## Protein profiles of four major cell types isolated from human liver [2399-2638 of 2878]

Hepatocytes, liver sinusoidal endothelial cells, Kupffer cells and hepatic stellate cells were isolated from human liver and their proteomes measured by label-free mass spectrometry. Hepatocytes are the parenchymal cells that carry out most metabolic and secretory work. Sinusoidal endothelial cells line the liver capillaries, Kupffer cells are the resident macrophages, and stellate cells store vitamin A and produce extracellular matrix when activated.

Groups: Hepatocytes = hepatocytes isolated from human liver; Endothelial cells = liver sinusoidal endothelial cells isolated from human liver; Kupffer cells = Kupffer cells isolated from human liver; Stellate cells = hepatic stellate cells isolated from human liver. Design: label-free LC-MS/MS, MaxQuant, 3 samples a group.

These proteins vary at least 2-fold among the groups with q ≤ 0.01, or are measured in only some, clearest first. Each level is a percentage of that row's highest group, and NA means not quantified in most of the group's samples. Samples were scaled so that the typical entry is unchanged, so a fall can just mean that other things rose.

Gene	Protein name	Hepatocytes	Endothelial cells	Kupffer cells	Stellate cells
EPS15L1	Epidermal growth factor receptor substrate 15-like 1	24	99	100	89
PABPC4	Polyadenylate-binding protein 4	100	72	27	51
AP1G2	AP-1 complex subunit gamma-like 2	NA	32	100	20
GOLGA3	Golgin subfamily A member 3	26	74	37	100
STING1	Stimulator of interferon genes protein	NA	23	100	95
ELAC2	Zinc phosphodiesterase ELAC protein 2	73	100	23	30
RPL28	Large ribosomal subunit protein eL28	100	56	28	68
PDE2A	cGMP-dependent 3',5'-cyclic phosphodiesterase	NA	100	16	NA
PYCR3	Pyrroline-5-carboxylate reductase 3	100	77	23	82
GNA13	Guanine nucleotide-binding protein subunit alpha-13	22	40	100	52
SULT1A4/SULT1A3	Sulfotransferase 1A4	NA	12	100	NA
LAMP2	Lysosome-associated membrane glycoprotein 2	34	26	79	100
STT3A	Dolichyl-diphosphooligosaccharide--protein glycosyltransferase subunit STT3A	100	30	41	50
CAMK2D	Calcium/calmodulin-dependent protein kinase type II subunit delta	55	24	38	100
PRRC1	Protein PRRC1	100	51	22	35
NUP54	Nucleoporin p54	22	40	100	35
RPL19	Large ribosomal subunit protein eL19	100	52	25	79
COMT	Catechol O-methyltransferase	89	26	100	88
SPCS3	Signal peptidase complex subunit 3	100	27	40	22
RBBP7	Histone-binding protein RBBP7	25	100	65	35
AP1B1	AP-1 complex subunit beta-1	23	41	100	33
RUVBL2	RuvB-like 2	33	100	99	80
PFDN6	Prefoldin subunit 6	23	100	51	66
RPL22	Large ribosomal subunit protein eL22	100	52	28	68
SYNJ1	Synaptojanin-1	NA	100	66	23
CREB1	Cyclic AMP-responsive element-binding protein 1	NA	19	100	20
SYMPK	Symplekin	41	71	100	27
PRRC2C	Protein PRRC2C	35	100	26	82
TAPBP	Tapasin	24	35	100	44
NBEAL2	Neurobeachin-like protein 2	NA	31	100	NA
S100A11	Protein S100-A11	NA	49	85	100
HDGFL3	Hepatoma-derived growth factor-related protein 3	NA	36	100	24
LOXL2	Lysyl oxidase homolog 2	NA	22	NA	100
LIG3	DNA ligase 3	23	56	100	41
STRAP	Serine-threonine kinase receptor-associated protein	31	100	50	89
GRPEL1	GrpE protein homolog 1, mitochondrial	100	27	28	28
OSTC	Oligosaccharyltransferase complex subunit OSTC	100	24	22	40
LARP1	La-related protein 1	38	100	27	81
TKT	Transketolase	28	67	100	44
SNX18	Sorting nexin-18	23	32	100	96
GALNT2	Polypeptide N-acetylgalactosaminyltransferase 2	100	33	27	94
TMED10	Transmembrane emp24 domain-containing protein 10	100	23	51	47
YLPM1	YLP motif-containing protein 1	23	91	63	100
HSPB1	Heat shock protein beta-1	100	67	30	95
DNAJA1	DnaJ homolog subfamily A member 1	100	59	58	27
PLAA	Phospholipase A-2-activating protein	26	100	36	64
PPP2CB	Serine/threonine-protein phosphatase 2A catalytic subunit beta isoform	24	100	28	88
PEX14	Peroxisomal membrane protein PEX14	100	25	46	48
P3H3	Prolyl 3-hydroxylase 3	NA	28	NA	100
TGFBR2	TGF-beta receptor type-2	NA	100	NA	25
ACBD3	Golgi resident protein GCP60	46	56	30	100
SLC35B2	Adenosine 3'-phospho 5'-phosphosulfate transporter 1	28	35	28	100
EEF1G	Elongation factor 1-gamma	75	74	30	100
COG7	Conserved oligomeric Golgi complex subunit 7	36	81	24	100
SNRNP40	U5 small nuclear ribonucleoprotein 40 kDa protein	27	80	100	41
SEC22B	Vesicle-trafficking protein SEC22b	71	26	41	100
RRP12	RRP12-like protein	26	100	28	78
IMMT	MICOS complex subunit MIC60	97	33	100	45
MYO9B	Unconventional myosin-IXb	NA	27	100	43
SSR1	Translocon-associated protein subunit alpha	100	31	83	75
TOR4A	Torsin-4A	NA	27	100	60
NQO1	NAD(P)H dehydrogenase [quinone] 1	NA	100	NA	44
LPXN	Leupaxin	NA	NA	100	20
PIR	Pirin	88	100	NA	17
SPNS1	Protein spinster homolog 1	26	44	30	100
STIP1	Stress-induced-phosphoprotein 1	25	100	50	70
DPH5	Diphthine methyl ester synthase	NA	100	43	24
TMUB2	Transmembrane and ubiquitin-like domain-containing protein 2	39	NA	100	26
QRICH1	Transcriptional regulator QRICH1	30	100	79	24
RPL29	Large ribosomal subunit protein eL29	100	72	28	58
CHP1	Calcineurin B homologous protein 1	34	27	100	63
OGDHL	2-oxoglutarate dehydrogenase-like, mitochondrial	100	NA	24	NA
APCS	Serum amyloid P-component	100	NA	21	NA
PEX11B	Peroxisomal membrane protein 11B	100	25	67	62
FAM114A1	Protein NOXP20	57	43	NA	100
CTBP2	C-terminal-binding protein 2	NA	100	36	20
PGD	6-phosphogluconate dehydrogenase, decarboxylating	52	51	100	27
PARP1	Poly [ADP-ribose] polymerase 1	74	84	100	30
RPL24	Large ribosomal subunit protein eL24	100	65	30	72
EXOC7	Exocyst complex component 7	NA	83	32	100
BBS7	BBSome complex member BBS7	NA	37	NA	100
SEC31A	Protein transport protein Sec31A	100	66	34	80
DNAJC9	DnaJ homolog subfamily C member 9	NA	82	100	24
EIF4E	Eukaryotic translation initiation factor 4E	49	100	26	92
B4GALT1	Beta-1,4-galactosyltransferase 1	47	27	28	100
CCDC47	PAT complex subunit CCDC47	100	29	68	54
PTGS1	Prostaglandin G/H synthase 1	NA	19	66	100
YBX1	Y-box-binding protein 1	52	100	28	77
TMEM214	Transmembrane protein 214	83	74	30	100
CYB5B	Cytochrome b5 type B	100	42	28	35
AHCTF1	Protein ELYS	25	100	86	40
GIMAP1	GTPase IMAP family member 1	NA	24	100	NA
RNF20	E3 ubiquitin-protein ligase BRE1A	25	59	100	50
EIF2S2	Eukaryotic translation initiation factor 2 subunit 2	36	98	29	100
ACTG1	Actin, cytoplasmic 2	46	35	70	100
AQR	RNA helicase aquarius	53	61	100	26
GEMIN5	Gem-associated protein 5	26	100	29	48
GNAQ	Guanine nucleotide-binding protein G(q) subunit alpha	26	27	100	81
ARHGEF40	Rho guanine nucleotide exchange factor 40	100	26	40	64
TPM3	Tropomyosin alpha-3 chain	29	49	74	100
DDX3X/DDX3Y	ATP-dependent RNA helicase DDX3X	57	96	31	100
CTNNA1	Catenin alpha-1	100	46	27	52
CNTNAP1	Contactin-associated protein 1	NA	24	NA	100
RPS11	Small ribosomal subunit protein uS17	76	100	30	65
HUWE1	E3 ubiquitin-protein ligase HUWE1	40	100	36	93
NPLOC4	Nuclear protein localization protein 4 homolog	35	78	26	100
RCC2	Protein RCC2	NA	70	100	11
HSPA4	Heat shock 70 kDa protein 4	32	100	72	97
GTF3C1	General transcription factor 3C polypeptide 1	26	65	100	52
SRP54	Signal recognition particle subunit SRP54	85	100	29	61
MAN2A1	Alpha-mannosidase 2	100	32	30	51
DYNLL1	Dynein light chain 1, cytoplasmic	84	75	36	100
FBLIM1	Filamin-binding LIM protein 1	NA	51	NA	100
MAGT1	Dolichyl-diphosphooligosaccharide--protein glycosyltransferase subunit MAGT1	100	32	43	57
ARL2	ADP-ribosylation factor-like protein 2	NA	100	27	61
LRRFIP1	Leucine-rich repeat flightless-interacting protein 1	33	33	100	57
MAP7D1	MAP7 domain-containing protein 1	NA	46	27	100
PDGFRA	Platelet-derived growth factor receptor alpha	NA	22	NA	100
PIGT	GPI-anchor transamidase component PIGT	28	54	38	100
CELF2	CUGBP Elav-like family member 2	NA	NA	100	27
KDSR	3-ketodihydrosphingosine reductase	100	27	41	53
SPART	Spartin	NA	100	38	92
CCT4	T-complex protein 1 subunit delta	34	100	61	77
ACAP2	Arf-GAP with coiled-coil, ANK repeat and PH domain-containing protein 2	NA	28	100	21
ESAM	Endothelial cell-selective adhesion molecule	NA	100	28	NA
RAB32	Ras-related protein Rab-32	40	38	100	89
SMG6	Telomerase-binding protein EST1A	NA	21	NA	100
COPG1	Coatomer subunit gamma-1	87	93	37	100
GJA1	Gap junction alpha-1 protein	NA	24	NA	100
TMEM165	Putative divalent cation/proton antiporter TMEM165	NA	54	44	100
MAVS	Mitochondrial antiviral-signaling protein	100	40	27	40
RPL4	Large ribosomal subunit protein uL4	100	83	38	89
LIN7C	Protein lin-7 homolog C	98	37	NA	100
SH3KBP1	SH3 domain-containing kinase-binding protein 1	NA	33	100	36
ARHGAP17	Rho GTPase-activating protein 17	NA	100	92	42
PAFAH1B1	Platelet-activating factor acetylhydrolase IB subunit beta	32	100	73	79
GNB4	Guanine nucleotide-binding protein subunit beta-4	NA	40	100	79
CPNE3	Copine-3	81	47	100	34
TEX10	Testis-expressed protein 10	29	66	56	100
ALG1	Chitobiosyldiphosphodolichol beta-mannosyltransferase	31	42	31	100
ICAM2	Intercellular adhesion molecule 2	NA	100	26	NA
APEX1	DNA repair nuclease/redox regulator APEX1	42	73	100	34
NPEPPS	Puromycin-sensitive aminopeptidase	30	80	53	100
NME2	Nucleoside diphosphate kinase B	49	88	34	100
PPP4R1	Serine/threonine-protein phosphatase 4 regulatory subunit 1	NA	100	23	49
STT3B	Dolichyl-diphosphooligosaccharide--protein glycosyltransferase subunit STT3B	100	32	47	54
CCZ1/CCZ1B	Vacuolar fusion protein CCZ1 homolog	NA	23	100	35
MGAT1	Alpha-1,3-mannosyl-glycoprotein 2-beta-N-acetylglucosaminyltransferase	100	30	73	47
PPP1R9B	Neurabin-2	NA	41	100	57
CDIPT	CDP-diacylglycerol--inositol 3-phosphatidyltransferase	39	28	45	100
SEC61A1	Protein transport protein Sec61 subunit alpha isoform 1	100	40	35	57
FUS	RNA-binding protein FUS	28	100	34	51
KYNU	Kynureninase	100	NA	28	NA
PSMD3	26S proteasome non-ATPase regulatory subunit 3	71	100	34	89
ABHD3	Phospholipase ABHD3	100	NA	34	NA
PTPRE	Receptor-type tyrosine-protein phosphatase epsilon	NA	29	100	NA
SLFN5	Schlafen family member 5	NA	48	99	100
GIT1	ARF GTPase-activating protein GIT1	NA	38	100	19
COPS2	COP9 signalosome complex subunit 2	31	100	41	87
UGGT2	UDP-glucose:glycoprotein glucosyltransferase 2	NA	29	NA	100
ACTL6A	Actin-like protein 6A	30	53	100	42
AP2A1	AP-2 complex subunit alpha-1	34	61	47	100
VPS29	Vacuolar protein sorting-associated protein 29	31	77	100	60
HNRNPA1/HNRNPA1L2	Heterogeneous nuclear ribonucleoprotein A1	33	100	41	70
C9	Complement component C9	100	NA	32	NA
CHCHD3	MICOS complex subunit MIC19	100	31	84	42
PLA2G4A	Cytosolic phospholipase A2	NA	19	96	100
CCT8	T-complex protein 1 subunit theta	38	100	63	65
API5	Apoptosis inhibitor 5	39	57	100	30
PSENEN	Gamma-secretase subunit PEN-2	NA	39	90	100
RBMS1	RNA-binding motif, single-stranded-interacting protein 1	NA	100	19	40
BID	BH3-interacting domain death agonist	100	66	59	31
RAB14	Ras-related protein Rab-14	100	36	56	44
FLII	Protein flightless-1 homolog	35	67	92	100
DDX5	Probable ATP-dependent RNA helicase DDX5	33	100	76	59
HNRNPD	Heterogeneous nuclear ribonucleoprotein D0	34	65	100	60
PFN1	Profilin-1	32	51	100	37
RAN	GTP-binding nuclear protein Ran	34	100	59	46
ACTR1A	Alpha-centractin	31	100	83	91
KCTD12	BTB/POZ domain-containing protein KCTD12	NA	99	100	38
HSP90AB1	Heat shock protein HSP 90-beta	32	100	36	72
KPNB1	Importin subunit beta-1	35	87	42	100
TALDO1	Transaldolase	39	54	100	32
CUL5	Cullin-5	32	73	91	100
BRIX1	Ribosome biogenesis protein BRX1 homolog	49	100	35	96
MPZL1	Myelin protein zero-like protein 1	NA	32	NA	100
PSMC6	26S proteasome regulatory subunit 10B	62	98	38	100
ARHGAP18	Rho GTPase-activating protein 18	NA	100	32	46
EPHA2	Ephrin type-A receptor 2	NA	49	NA	100
SUMO2/SUMO3/SUMO4	Small ubiquitin-related modifier 2	32	63	100	53
EXOC1	Exocyst complex component 1	NA	100	22	85
LRRC59	Leucine-rich repeat-containing protein 59	71	40	40	100
COPS7B	COP9 signalosome complex subunit 7b	NA	100	38	51
FXR1	RNA-binding protein FXR1	58	100	34	98
DCTN2	Dynactin subunit 2	35	73	48	100
LMNA	Prelamin-A/C	39	48	35	100
MTX2	Metaxin-2	100	34	44	48
SCFD1	Sec1 family domain-containing protein 1	100	60	39	93
SEC24B	Protein transport protein Sec24B	100	43	33	38
CCT6A	T-complex protein 1 subunit zeta	34	100	64	62
CDC123	Translation initiation factor eIF2 assembly protein	NA	100	NA	34
WASHC4	WASH complex subunit 4	34	97	100	90
NAPA	Alpha-soluble NSF attachment protein	98	36	100	66
ARHGEF17	Rho guanine nucleotide exchange factor 17	NA	39	NA	100
PLEC	Plectin	69	78	43	100
APOA4	Apolipoprotein A-IV	100	NA	25	NA
PTDSS1	Phosphatidylserine synthase 1	100	37	53	39
RPL10A	Large ribosomal subunit protein uL1	100	76	40	87
SERPINE1	Plasminogen activator inhibitor 1	NA	50	NA	100
EIF2S3/EIF2S3B	Eukaryotic translation initiation factor 2 subunit 3	57	100	38	83
GSPT1	Eukaryotic peptide chain release factor GTP-binding subunit ERF3A	36	100	39	59
EPRS1	Bifunctional glutamate/proline--tRNA ligase	50	98	43	100
GOLGB1	Golgin subfamily B member 1	70	54	37	100
AP2M1	AP-2 complex subunit mu	39	92	85	100
PIP4P2	Type 2 phosphatidylinositol 4,5-bisphosphate 4-phosphatase	NA	20	100	80
PELP1	Proline-, glutamic acid- and leucine-rich protein 1	45	91	37	100
CCT5	T-complex protein 1 subunit epsilon	39	100	62	63
SEC24C	Protein transport protein Sec24C	100	69	38	54
PPP2R1A	Serine/threonine-protein phosphatase 2A 65 kDa regulatory subunit A alpha isoform	41	100	72	92
STAT3	Signal transducer and activator of transcription 3	100	41	66	42
ARPC2	Actin-related protein 2/3 complex subunit 2	38	60	100	70
GPC1	Glypican-1	NA	26	NA	100
PIK3AP1	Phosphoinositide 3-kinase adapter protein 1	100	NA	32	NA
TES	Testin	NA	28	100	38
USP7	Ubiquitin carboxyl-terminal hydrolase 7	40	100	100	57
FAR1	Fatty acyl-CoA reductase 1	NA	100	70	27
RPL36	Large ribosomal subunit protein eL36	100	65	40	90
COPE	Coatomer subunit epsilon	72	81	41	100
RPL12	Large ribosomal subunit protein uL11	100	53	39	64
SMURF2	E3 ubiquitin-protein ligase SMURF2	NA	30	NA	100
PACS1	Phosphofurin acidic cluster sorting protein 1	NA	32	33	100
RPL14	Large ribosomal subunit protein eL14	100	70	40	87
COPA	Coatomer subunit alpha	79	86	42	100
RPS6	Small ribosomal subunit protein eS6	100	68	40	84
ESYT1	Extended synaptotagmin-1	79	61	42	100
ESYT2	Extended synaptotagmin-2	40	53	88	100
C8B	Complement component C8 beta chain	100	NA	25	NA
DCLK1	Serine/threonine-protein kinase DCLK1	NA	23	NA	100
RPL8	Large ribosomal subunit protein uL2	100	66	42	74
SORL1	Sortilin-related receptor	30	NA	100	NA